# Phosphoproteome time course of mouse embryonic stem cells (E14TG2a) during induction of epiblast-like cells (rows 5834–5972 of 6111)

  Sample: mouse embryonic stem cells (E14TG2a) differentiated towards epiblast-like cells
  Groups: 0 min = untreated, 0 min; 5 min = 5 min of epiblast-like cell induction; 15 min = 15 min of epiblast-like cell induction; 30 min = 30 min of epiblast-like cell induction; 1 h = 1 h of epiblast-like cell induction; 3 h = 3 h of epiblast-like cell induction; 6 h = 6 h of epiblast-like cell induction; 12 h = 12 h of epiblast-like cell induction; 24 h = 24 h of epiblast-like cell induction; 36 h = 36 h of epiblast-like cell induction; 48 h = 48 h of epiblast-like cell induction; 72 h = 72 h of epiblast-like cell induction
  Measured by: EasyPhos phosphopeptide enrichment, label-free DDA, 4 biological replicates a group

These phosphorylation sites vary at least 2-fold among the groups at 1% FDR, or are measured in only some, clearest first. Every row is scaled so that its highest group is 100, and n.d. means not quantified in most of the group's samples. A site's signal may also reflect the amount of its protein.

| symbol | site | accession | description | 0 min | 5 min | 15 min | 30 min | 1 h | 3 h | 6 h | 12 h | 24 h | 36 h | 48 h | 72 h |
| --- | --- | --- | --- | --- | --- | --- | --- | --- | --- | --- | --- | --- | --- | --- | --- |
| Xrcc1 | T452 | Q60596 | DNA repair protein XRCC1 | 86 | 69 | 88 | 79 | 81 | 86 | 72 | 66 | 57 | 47 | 64 | 100 |
| Mink1 | S903 | Q9JM52 | Misshapen-like kinase 1 | n.d. | n.d. | n.d. | n.d. | n.d. | n.d. | n.d. | 72 | 98 | 100 | 85 | 48 |
| Prkaa1 | S508 | Q5EG47 | 5'-AMP-activated protein kinase catalytic subunit alpha-1 | 43 | 100 | 90 | 80 | 39 | n.d. | n.d. | n.d. | n.d. | n.d. | n.d. | n.d. |
| Zfp141 | S340 | G3UY09 | Zinc finger protein 141 | 49 | 78 | 62 | 61 | 67 | 50 | 51 | 82 | 86 | 100 | 63 | 46 |
| Cog3 | S525 | Q8CI04 | Conserved oligomeric Golgi complex subunit 3 | 92 | 96 | 100 | 71 | 67 | 17 | 73 | 38 | 64 | n.d. | 33 | 75 |
| Samd4b | S600 | Q80XS6 | Protein Smaug homolog 2 | n.d. | 92 | 100 | 60 | 49 | n.d. | n.d. | n.d. | n.d. | n.d. | n.d. | n.d. |
| Sart3 | S8 | Q9JLI8 | Spliceosome associated factor 3, U4/U6 recycling protein | n.d. | 86 | 18 | n.d. | n.d. | 100 | n.d. | n.d. | 83 | 66 | n.d. | 99 |
| Pml | S515 | Q60953 | Protein PML | 63 | 92 | 77 | 82 | 76 | 66 | 59 | 75 | 100 | 70 | 89 | 49 |
| Mcoln1 | S547 | Q99J21 | Mucolipin-1 | 53 | n.d. | 46 | 100 | 63 | 69 | 92 | 60 | 64 | n.d. | 63 | 85 |
| Foxk2 | S364 | Q3UCQ1 | Forkhead box protein K2 | 80 | 73 | 80 | 71 | 60 | 65 | 67 | 74 | 64 | 48 | 71 | 100 |
| Mast2 | S1037 | E9Q1Q1 | Microtubule-associated serine/threonine-protein kinase 2 | 100 | 95 | 77 | 84 | 86 | 69 | 87 | 60 | 65 | 60 | 56 | 47 |
| Sp3 | S72 | O70494 | Transcription factor Sp3 | 100 | 88 | 79 | 78 | 85 | 77 | 69 | 55 | 62 | 52 | 46 | 63 |
| Usp37 | S652 | Q8C0R0 | Ubiquitin carboxyl-terminal hydrolase 37 | 85 | 64 | 60 | 99 | 75 | 70 | 71 | 100 | 74 | 76 | 53 | 46 |
| Gnl3 | S375 | Q8CI11 | Guanine nucleotide-binding protein-like 3 | n.d. | 42 | 63 | 46 | n.d. | 51 | 52 | n.d. | n.d. | 39 | 90 | 100 |
| Chm | S664 | Q9QXG2 | Rab proteins geranylgeranyltransferase component A 1 | 100 | 71 | 48 | 93 | 92 | 50 | 64 | 52 | n.d. | n.d. | n.d. | n.d. |
| Eif1ad | S137 | Q3THJ3 | Probable RNA-binding protein EIF1AD | n.d. | n.d. | n.d. | n.d. | n.d. | 49 | 55 | 82 | 90 | 98 | 100 | 80 |
| Cdc26 | S42 | Q99JP4 | Anaphase-promoting complex subunit CDC26 | 80 | 71 | 87 | 100 | 82 | 62 | 65 | 50 | 61 | 58 | 56 | 72 |
| Tbc1d10b | T699 | Q8BHL3 | TBC1 domain family member 10B | 100 | 62 | 56 | n.d. | 40 | 52 | 47 | 41 | 42 | 42 | n.d. | n.d. |
| Epb41l5 | S581 | Q8BGS1 | Band 4.1-like protein 5 | n.d. | 100 | 58 | n.d. | n.d. | n.d. | n.d. | n.d. | n.d. | n.d. | n.d. | n.d. |
| Recql5 | S773 | Q8VID5 | ATP-dependent DNA helicase Q5 | 100 | 67 | 72 | 55 | n.d. | 48 | 47 | 55 | 58 | 49 | 80 | 91 |
| Pkn2 | S534 | Q8BWW9 | Serine/threonine-protein kinase N2 | 100 | 88 | 89 | 40 | 70 | 79 | n.d. | 56 | 80 | 96 | n.d. | 55 |
| Eif4g1 | S230 | Q6NZJ6 | Eukaryotic translation initiation factor 4 gamma 1 | 100 | 35 | 44 | n.d. | n.d. | 35 | 51 | 26 | 35 | n.d. | 35 | 44 |
| Trerf1 | S980 | Q8BXJ2 | Transcriptional-regulating factor 1 | 64 | 58 | n.d. | 52 | 52 | 48 | 43 | 56 | 84 | 60 | 100 | 93 |
| Srpk2 | T331 and/or T332 | O54781 | SRSF protein kinase 2 | 53 | 48 | 53 | 70 | 77 | 73 | 77 | 66 | 68 | 70 | 91 | 100 |
| N4bp3 | S155 | Q8C7U1 | NEDD4-binding protein 3 | 32 | 58 | 29 | 91 | 20 | 57 | 100 | 55 | 19 | 27 | n.d. | n.d. |
| Cttnbp2nl | S484 | Q99LJ0 | CTTNBP2 N-terminal-like protein | n.d. | n.d. | n.d. | 29 | 43 | 55 | 41 | 49 | 100 | 56 | 38 | 59 |
| Wnk3 | S596 | Q80XP9 | Serine/threonine-protein kinase WNK3 | n.d. | 78 | 56 | 62 | n.d. | 48 | 71 | n.d. | n.d. | n.d. | 100 | 66 |
| Aspscr1 | S279 | Q8VBT9 | Tether containing UBX domain for GLUT4 | n.d. | 78 | 100 | 77 | 66 | n.d. | n.d. | n.d. | n.d. | n.d. | n.d. | n.d. |
| Rb1cc1 | S281 | Q9ESK9 | RB1-inducible coiled-coil protein 1 | n.d. | 29 | n.d. | 60 | 37 | 72 | 77 | 100 | 56 | 55 | n.d. | n.d. |
| Fam160a2 | S914 | J3QP99 | FTS and Hook-interacting protein | n.d. | 74 | n.d. | n.d. | 50 | 100 | n.d. | n.d. | n.d. | 88 | n.d. | 87 |
| Axin1 | S75 and/or T79 | O35625 | Axin-1 | n.d. | n.d. | n.d. | n.d. | n.d. | 100 | 71 | 62 | 59 | 64 | 26 | n.d. |
| Mia3 | S1769 | Q8BI84 | Transport and Golgi organization protein 1 homolog | n.d. | n.d. | 29 | 100 | 95 | 100 | n.d. | n.d. | n.d. | 27 | 41 | 67 |
| Smn1 | S10 | P97801 | Survival motor neuron protein | 69 | 58 | 48 | 70 | 60 | 50 | 53 | 67 | 62 | 71 | 100 | 95 |
| Gys1 | S728 and/or S732 | Q9Z1E4 | Glycogen [starch] synthase, muscle | 100 | 59 | 54 | 50 | 42 | n.d. | n.d. | n.d. | n.d. | n.d. | n.d. | n.d. |
| Smarcad1 | S213 | Q04692 | SWI/SNF-related matrix-associated actin-dependent regulator of chromatin subfamily A containing DEAD/H box 1 | 62 | n.d. | n.d. | n.d. | n.d. | n.d. | 24 | 29 | 27 | n.d. | 100 | 53 |
| Eps8 | S624 | Q08509 | Epidermal growth factor receptor kinase substrate 8 | 74 | 100 | 55 | 89 | 32 | 72 | 55 | 74 | 64 | 31 | n.d. | n.d. |
| Kit | S965 | P05532 | Mast/stem cell growth factor receptor Kit | 79 | 100 | 46 | 83 | 35 | n.d. | n.d. | n.d. | n.d. | n.d. | n.d. | n.d. |
| Kmt2b | S520 | O08550 | Histone-lysine N-methyltransferase 2B | 30 | 20 | n.d. | n.d. | 24 | 43 | 100 | 72 | 30 | 94 | n.d. | n.d. |
| Fam110a | S190 | Q8R184 | Protein FAM110A | 23 | 50 | 57 | 77 | 71 | 100 | 71 | 63 | 32 | 71 | 44 | n.d. |
| Prkaa1 | T183 | Q5EG47 | 5'-AMP-activated protein kinase catalytic subunit alpha-1 | 51 | 40 | 24 | 100 | 49 | 50 | 47 | 69 | 41 | 30 | n.d. | 85 |
| Szrd1 | S107 | Q6NXN1 | SUZ RNA-binding domain-containing | 83 | 53 | 66 | 62 | 65 | 61 | 54 | 49 | 71 | 89 | 86 | 100 |
| Lrba | S1245 and/or S1248 | Q9ESE1 | Lipopolysaccharide-responsive and beige-like anchor protein | 100 | 88 | 90 | 96 | 83 | 77 | 71 | 76 | 72 | 62 | 52 | 49 |
| Mier3 | S114 | Q3UHF3 | Mesoderm induction early response protein 3 | 100 | 32 | n.d. | n.d. | 32 | 26 | 46 | 25 | 28 | n.d. | n.d. | n.d. |
| Pcm1 | S378 | Q9R0L6 | Pericentriolar material 1 protein | n.d. | 100 | 22 | n.d. | n.d. | n.d. | n.d. | n.d. | 20 | 34 | 41 | n.d. |
| Pphln1 | S124 | Q8K2H1 | Periphilin-1 | n.d. | n.d. | n.d. | n.d. | n.d. | n.d. | n.d. | n.d. | n.d. | 35 | 100 | 72 |
| Srrm2 | S393 | Q8BTI8 | Serine/arginine repetitive matrix protein 2 | 37 | 88 | 20 | n.d. | 78 | n.d. | 81 | 75 | 74 | 77 | 100 | 72 |
| Dlgap5 | T65 | Q8K4R9 | Disks large-associated protein 5 | n.d. | n.d. | n.d. | 34 | 50 | 78 | n.d. | n.d. | 100 | n.d. | 50 | 67 |
| Rnmt | Y60 | Q9D0L8 | mRNA cap guanine-N(7) methyltransferase | 63 | 45 | 48 | n.d. | n.d. | 60 | 80 | 55 | 85 | 94 | 100 | 82 |
| Znf462 | S1548 | B1AWL2 | Zinc finger protein 462 | 50 | n.d. | n.d. | n.d. | n.d. | n.d. | 58 | 51 | 100 | 100 | 79 | 87 |
| Cep95 | S449 | Q8BVV7 | Centrosomal protein of 95 kDa | 98 | 100 | 87 | 76 | 76 | 88 | 70 | 91 | 49 | 70 | 61 | 100 |
| Prc1 | S191 | Q99K43 | Protein regulator of cytokinesis 1 | n.d. | n.d. | n.d. | n.d. | n.d. | n.d. | n.d. | 44 | 52 | 47 | 84 | 100 |
| Nufip2 | S376 | Q5F2E7 | FMR1-interacting protein NUFIP2 | n.d. | n.d. | n.d. | n.d. | 57 | 100 | 44 | n.d. | n.d. | 26 | 61 | n.d. |
| Phf3 | S125 | B2RQG2 | PHD finger protein 3 | n.d. | 40 | n.d. | n.d. | n.d. | 100 | n.d. | 90 | 61 | 42 | 39 | n.d. |
| Atf7ip | S501 | Q7TT18 | Activating transcription factor 7-interacting protein 1 | 51 | 30 | 53 | n.d. | n.d. | n.d. | 38 | 100 | 61 | 66 | n.d. | n.d. |
| Chd3 | S125 and/or S131 | B1AR17 | Chromodomain helicase DNA binding protein 3 | 41 | 62 | 87 | 100 | 71 | 76 | 56 | 70 | n.d. | n.d. | n.d. | 30 |
| Rb1cc1 | T285 | Q9ESK9 | RB1-inducible coiled-coil protein 1 | n.d. | 29 | n.d. | n.d. | 42 | 64 | 77 | 100 | 56 | 55 | n.d. | n.d. |
| Tbx3 | S352 | P70324 | T-box transcription factor TBX3 | 84 | 66 | 63 | 79 | 100 | 79 | n.d. | 77 | 37 | n.d. | n.d. | n.d. |
| Itpkc | S212 | Q7TS72 | Inositol-trisphosphate 3-kinase C | 55 | 100 | 91 | 93 | 87 | 63 | 50 | 39 | n.d. | 37 | n.d. | n.d. |
| Pip4p2 | S16 | Q9CZX7 | Type 2 phosphatidylinositol 4,5-bisphosphate 4-phosphatase | n.d. | 100 | n.d. | n.d. | n.d. | n.d. | n.d. | n.d. | 29 | 36 | n.d. | n.d. |
| Mypn | S924 | Q5DTJ9 | Myopalladin | 78 | 73 | 85 | 89 | 100 | 72 | 40 | 41 | n.d. | n.d. | n.d. | n.d. |
| Kmt2b | S515 | O08550 | Histone-lysine N-methyltransferase 2B | 69 | 58 | 93 | 100 | 89 | 54 | 43 | 33 | 63 | 40 | n.d. | n.d. |
| Ticrr | S1711 | Q8BQ33 | Treslin | 20 | 39 | n.d. | 42 | 100 | 83 | 79 | 29 | n.d. | 24 | n.d. | n.d. |
| Kit | S968 | P05532 | Mast/stem cell growth factor receptor Kit | 52 | 100 | 49 | 83 | 40 | n.d. | n.d. | n.d. | n.d. | n.d. | n.d. | n.d. |
| Pdzd4 | S278 | Q9QY39 | PDZ domain-containing protein 4 | n.d. | n.d. | n.d. | n.d. | n.d. | n.d. | n.d. | 82 | 74 | 100 | 57 | 50 |
| Pelp1 | T751 | Q9DBD5 | Proline-, glutamic acid- and leucine-rich protein 1 | 100 | n.d. | 50 | n.d. | 35 | 59 | 73 | 60 | n.d. | n.d. | n.d. | 59 |
| Ttll4 | S1111 | Q80UG8 | Tubulin monoglutamylase TTLL4 | n.d. | 68 | 49 | 81 | 26 | n.d. | n.d. | n.d. | n.d. | 100 | 43 | 33 |
| Chd8 | T2206 | Q09XV5 | Chromodomain-helicase-DNA-binding protein 8 | 98 | 58 | 60 | 71 | 43 | 46 | 61 | 100 | 85 | 56 | 97 | n.d. |
| Ncor1 | S1996 | Q60974 | Nuclear receptor corepressor 1 | n.d. | 44 | 47 | 39 | 40 | 100 | 86 | 37 | 52 | 42 | n.d. | n.d. |
| Mki67 | S226 | E9PVX6 | Proliferation marker protein Ki-67 | 46 | 27 | 43 | n.d. | n.d. | 52 | 57 | n.d. | 52 | 55 | 81 | 100 |
| Zeb1 | S302 | Q64318 | Zinc finger E-box-binding homeobox 1 | 100 | 37 | 42 | 31 | 30 | 43 | 74 | 79 | 28 | n.d. | n.d. | n.d. |
| Lmnb1 | S285 | P14733 | Lamin-B1 | 53 | 47 | 50 | n.d. | n.d. | 54 | 89 | 60 | 74 | 100 | 63 | 49 |
| Nup98 | S608 | Q6PFD9 | Nuclear pore complex protein Nup98-Nup96 | n.d. | 81 | 79 | n.d. | 100 | 65 | 48 | 32 | n.d. | 33 | 33 | 58 |
| Tanc1 | S204 | Q0VGY8 | Protein TANC1 | 30 | 54 | 76 | 51 | 74 | 58 | 48 | 79 | 100 | 79 | 62 | n.d. |
| Bend3 | S164 | Q6PAL0 | BEN domain-containing protein 3 | 28 | 35 | n.d. | n.d. | 29 | n.d. | 33 | n.d. | n.d. | 22 | 25 | 100 |
| Zc3hav1 | S347 | D3Z5I1 | Zinc finger CCCH-type antiviral protein 1 | 92 | 82 | 67 | 39 | 81 | 76 | 94 | 100 | 42 | n.d. | n.d. | n.d. |
| Gab1 | S355 | Q9QYY0 | GRB2-associated-binding protein 1 | 37 | 24 | 42 | 21 | 25 | 22 | 39 | 56 | 100 | 49 | 55 | n.d. |
| Zmynd8 | T667 | A2A484 | Zinc finger, MYND-type containing 8 | n.d. | n.d. | n.d. | n.d. | n.d. | n.d. | n.d. | n.d. | n.d. | n.d. | 45 | 100 |
| Prpf38b | S5 | Q80SY5 | Pre-mRNA-splicing factor 38B | 100 | 24 | 29 | n.d. | n.d. | 38 | 56 | 39 | 23 | n.d. | 48 | 56 |
| Tprn | T300 | A2AI08 | Taperin | 95 | 97 | 100 | n.d. | 55 | n.d. | n.d. | n.d. | n.d. | n.d. | n.d. | n.d. |
| Phactr4 | S174 | Q501J7 | Phosphatase and actin regulator 4 | n.d. | 27 | 60 | 53 | 65 | 76 | 50 | 100 | 40 | n.d. | n.d. | 56 |
| Ppfibp1 | S500 | Q8C8U0 | Liprin-beta-1 | n.d. | 32 | 31 | 100 | 90 | 82 | 64 | 47 | 67 | 90 | n.d. | 21 |
| Hdgfl2 | S229 | Q3UMU9 | Hepatoma-derived growth factor-related protein 2 | 31 | 38 | 57 | 21 | 72 | 100 | 66 | 27 | n.d. | n.d. | 31 | 40 |
| Gtf3c2 | S230 | Q8BL74 | General transcription factor 3C polypeptide 2 | n.d. | 66 | 100 | 83 | 95 | 50 | n.d. | n.d. | 27 | 42 | n.d. | n.d. |
| Lmtk2 | S788 | Q3TYD6 | Serine/threonine-protein kinase LMTK2 | 83 | 23 | 56 | 40 | 100 | 76 | 46 | 59 | 79 | 36 | n.d. | n.d. |
| Pde8a | S18 | O88502 | High affinity cAMP-specific and IBMX-insensitive 3',5'-cyclic phosphodiesterase 8A | 77 | 100 | n.d. | 99 | 73 | n.d. | 20 | 21 | 66 | 52 | 90 | 30 |
| Prrc2a | S1382 | Q7TSC1 | Protein PRRC2A | n.d. | n.d. | n.d. | n.d. | n.d. | n.d. | n.d. | 48 | 58 | 100 | 85 | 67 |
| Prr11 | S352 | Q8BHE0 | Proline-rich protein 11 | 48 | 100 | 97 | 42 | 45 | n.d. | 43 | n.d. | n.d. | n.d. | n.d. | n.d. |
| Map1b | S1815 | P14873 | Microtubule-associated protein 1B | 47 | 51 | 50 | 49 | n.d. | n.d. | n.d. | n.d. | 52 | n.d. | 100 | 99 |
| Reps1 | S174 | O54916 | RalBP1-associated Eps domain-containing protein 1 | n.d. | n.d. | 42 | n.d. | n.d. | 86 | 81 | 100 | 98 | n.d. | n.d. | 65 |
| Erbin | S849 | Q80TH2 | Erbin | 63 | n.d. | 26 | 39 | 31 | 63 | 100 | 78 | 43 | 33 | n.d. | n.d. |
| Wdr89 | S376 | Q9D0R9 | WD repeat-containing protein 89 | n.d. | 100 | 92 | 30 | n.d. | n.d. | n.d. | n.d. | n.d. | n.d. | n.d. | n.d. |
| Baz1b | S329 | Q9Z277 | Tyrosine-protein kinase BAZ1B | n.d. | n.d. | 36 | n.d. | n.d. | n.d. | n.d. | 43 | n.d. | 100 | n.d. | n.d. |
| Mtdh | S454 | Q80WJ7 | Protein LYRIC | 47 | 24 | 65 | 51 | 29 | 72 | 100 | 36 | 58 | n.d. | 49 | 43 |
| Ptbp3 | S27 | Q8BHD7 | Polypyrimidine tract-binding protein 3 | 65 | 57 | n.d. | 63 | 59 | 100 | 93 | 97 | 67 | 57 | n.d. | 39 |
| Tfcp2l1 | S290 | Q3UNW5 | Transcription factor CP2-like protein 1 | 74 | 100 | 74 | 47 | 53 | 76 | n.d. | n.d. | n.d. | n.d. | n.d. | n.d. |
| Cd2bp2 | S196 | Q9CWK3 | CD2 antigen cytoplasmic tail-binding protein 2 | 37 | 42 | 47 | 30 | n.d. | 74 | 31 | 47 | 71 | 100 | 18 | 67 |
| Ccdc88a | S1584 | Q5SNZ0 | Girdin | n.d. | 30 | 28 | 65 | 72 | 100 | n.d. | 91 | 63 | 49 | 62 | 51 |
| Smc3 | S1081 | Q9CW03 | Structural maintenance of chromosomes protein 3 | n.d. | n.d. | n.d. | n.d. | n.d. | 35 | 31 | 35 | 32 | 30 | 100 | 64 |
| Herc2 | S1367 | Q4U2R1 | E3 ubiquitin-protein ligase HERC2 | 29 | 59 | 44 | 57 | 39 | n.d. | 32 | 33 | 70 | 100 | 65 | 31 |
| Raf1 | T641 | Q99N57 | RAF proto-oncogene serine/threonine-protein kinase | 20 | 36 | 100 | n.d. | 23 | n.d. | 24 | n.d. | 30 | 58 | n.d. | n.d. |
| Foxi3 | S258 | D3Z120 | Forkhead box protein I3 | n.d. | n.d. | n.d. | n.d. | n.d. | n.d. | n.d. | n.d. | 40 | 100 | 78 | 75 |
| Lmna | S414 | P48678 | Prelamin-A/C | 68 | 32 | 18 | n.d. | 48 | 87 | 100 | 86 | 64 | 64 | 29 | n.d. |
| Snx29 | T644 | Q9D3S3 | Sorting nexin-29 | n.d. | 100 | 48 | 32 | 32 | n.d. | 30 | n.d. | n.d. | n.d. | n.d. | 40 |
| Ccdc88a | S1588 | Q5SNZ0 | Girdin | n.d. | 30 | 28 | 65 | 74 | 100 | n.d. | 91 | 63 | 49 | 62 | 51 |
| Tcf7l1 | S166 | Q9Z1J1 | Transcription factor 7-like 1 | n.d. | 47 | 41 | 62 | n.d. | 34 | 45 | 100 | 25 | 41 | n.d. | n.d. |
| Mki67 | T1335 | E9PVX6 | Proliferation marker protein Ki-67 | n.d. | 23 | 43 | n.d. | 43 | 39 | 100 | 54 | 46 | 34 | 28 | 56 |
| Hsp90ab1 | S718 | P11499 | Heat shock protein HSP 90-beta | n.d. | 71 | n.d. | 61 | 52 | 43 | 60 | 51 | 99 | 100 | 43 | 72 |
| Kif13b | S1390 | E9Q4K7 | Kinesin-like protein | 71 | 76 | 27 | 53 | 60 | 78 | 100 | 63 | 65 | 49 | 51 | n.d. |
| Gtf2f1 | S436 | Q3THK3 | General transcription factor IIF subunit 1 | n.d. | 44 | n.d. | n.d. | n.d. | 37 | 59 | 41 | 55 | 46 | n.d. | 100 |
| Plcb4 | S889 | Q91UZ1 | Phosphoinositide phospholipase C | n.d. | n.d. | 26 | 49 | 59 | 100 | n.d. | n.d. | n.d. | 28 | 46 | n.d. |
| Tmpo | S79 | Q61033 | Lamina-associated polypeptide 2, isoforms alpha/zeta | n.d. | 36 | 90 | n.d. | 100 | 49 | 62 | n.d. | n.d. | n.d. | n.d. | n.d. |
| Trim28 | S756 | Q62318 | Transcription intermediary factor 1-beta | 84 | 100 | 45 | 57 | 32 | 60 | 44 | n.d. | 34 | 29 | 30 | n.d. |
| Tgs1 | S602 | Q923W1 | Trimethylguanosine synthase | 68 | 62 | 26 | 38 | 100 | 28 | 37 | n.d. | 36 | 54 | 34 | n.d. |
| Tbc1d10a | T491 | P58802 | TBC1 domain family member 10A | 43 | 100 | 82 | n.d. | 61 | 43 | 39 | n.d. | n.d. | 49 | 25 | 31 |
| Trim3 | S437 | Q9R1R2 | Tripartite motif-containing protein 3 | 25 | 54 | 63 | 63 | 100 | 57 | 42 | 36 | 69 | 74 | 63 | n.d. |
| Tnrc18 | S964 | Q80WC3 | Trinucleotide repeat-containing gene 18 protein | 96 | 79 | 61 | 72 | 71 | 55 | 50 | 100 | 52 | n.d. | 26 | n.d. |
| Emsy | S177 | Q8BMB0 | BRCA2-interacting transcriptional repressor EMSY | 61 | 50 | 49 | n.d. | 43 | n.d. | 64 | 100 | 24 | 94 | 80 | 52 |
| Lsg1 | S258 | Q3UM18 | Large subunit GTPase 1 homolog | 62 | 76 | 61 | 68 | 63 | 52 | 41 | n.d. | 73 | 100 | 84 | 59 |
| Ott | S19 | Q62012 | Ott protein | 62 | 80 | 69 | 94 | 100 | 90 | 81 | 86 | 69 | 41 | n.d. | n.d. |
| Lbr | S65 | Q3U9G9 | Delta(14)-sterol reductase LBR | 30 | 41 | n.d. | 53 | n.d. | n.d. | 19 | n.d. | 50 | n.d. | 84 | 100 |
| Ticrr | S1717 | Q8BQ33 | Treslin | 23 | 57 | 41 | 67 | 85 | 100 | 78 | 62 | 29 | 36 | n.d. | n.d. |
| Sap130 | T415 | Q8BIH0 | Histone deacetylase complex subunit SAP130 | 97 | 100 | n.d. | n.d. | n.d. | 42 | n.d. | n.d. | n.d. | 56 | n.d. | 42 |
| Rps6kb2 | S417 | Q9Z1M4 | Ribosomal protein S6 kinase beta-2 | n.d. | 36 | 67 | 65 | 100 | 37 | n.d. | n.d. | n.d. | 25 | n.d. | n.d. |
| Zeb1 | S624 | Q64318 | Zinc finger E-box-binding homeobox 1 | 63 | 100 | 59 | 56 | 63 | 55 | 79 | 59 | 78 | 33 | n.d. | n.d. |
| Ddi2 | S121 | A2ADY9 | Protein DDI1 homolog 2 | 59 | n.d. | 60 | 47 | 100 | 37 | 52 | 32 | 25 | 85 | 51 | 70 |
| Bud13 | S394 | Q8R149 | BUD13 homolog | n.d. | n.d. | n.d. | n.d. | n.d. | n.d. | n.d. | n.d. | n.d. | n.d. | 100 | 48 |
| Pxn | S322 | Q8VI36 | Paxillin | 36 | 81 | 68 | 86 | 100 | 77 | 97 | 26 | n.d. | 79 | n.d. | n.d. |
| Lbr | S105 | Q3U9G9 | Delta(14)-sterol reductase LBR | n.d. | 49 | 100 | 56 | 39 | 60 | 36 | 68 | 92 | 65 | 31 | 100 |
| Zdbf2 | S811 and/or S814 | Q5SS00 | DBF4-type zinc finger-containing protein 2 homolog | n.d. | 44 | n.d. | 45 | 36 | 88 | 70 | 75 | 100 | 71 | 42 | 29 |
| Dusp16 | S450 | Q6PCP3 | Dual specificity phosphatase 16 | n.d. | 33 | 33 | 66 | 100 | 86 | 76 | 70 | 52 | n.d. | n.d. | n.d. |
| Epb4.1l1 | T78 | A2AUK5 | Band 4.1-like protein 1 | 94 | 100 | 47 | 83 | 23 | 27 | n.d. | n.d. | 33 | n.d. | n.d. | n.d. |
| Cdh1 | S772 | P09803 | Cadherin-1 | 100 | 75 | 36 | 84 | 41 | 30 | 43 | 47 | n.d. | 57 | 52 | 44 |
| Rbm6 | S888 | S4R1W5 | RNA binding motif protein 6 | 22 | 50 | n.d. | n.d. | 43 | n.d. | 79 | 100 | 54 | 64 | 54 | 96 |
| Med1 | S1158 | Q925J9 | Mediator of RNA polymerase II transcription subunit 1 | 98 | 78 | 91 | 36 | n.d. | n.d. | 100 | 65 | 54 | n.d. | 50 | n.d. |
| Ipo8 | S902 and/or S903 | Q7TMY7 | Importin-8 | 72 | 39 | n.d. | n.d. | 40 | 61 | 54 | 64 | n.d. | 93 | 96 | 100 |
| Kars1 | S594 | Q99MN1 | Lysine--tRNA ligase | n.d. | n.d. | 76 | n.d. | n.d. | 56 | 48 | n.d. | 37 | 90 | 100 | 85 |
| Kmt2a | S151 | P55200 | Histone-lysine N-methyltransferase 2A | 39 | n.d. | n.d. | 56 | n.d. | 100 | 33 | 34 | 30 | 30 | 57 | 64 |
| Ticrr | T1354 | Q8BQ33 | Treslin | 88 | 27 | 53 | n.d. | 24 | n.d. | 100 | 56 | 36 | n.d. | 26 | 49 |
| Tbx3 | S356 | P70324 | T-box transcription factor TBX3 | 84 | 66 | 63 | 79 | 100 | 80 | 87 | 77 | 37 | n.d. | n.d. | n.d. |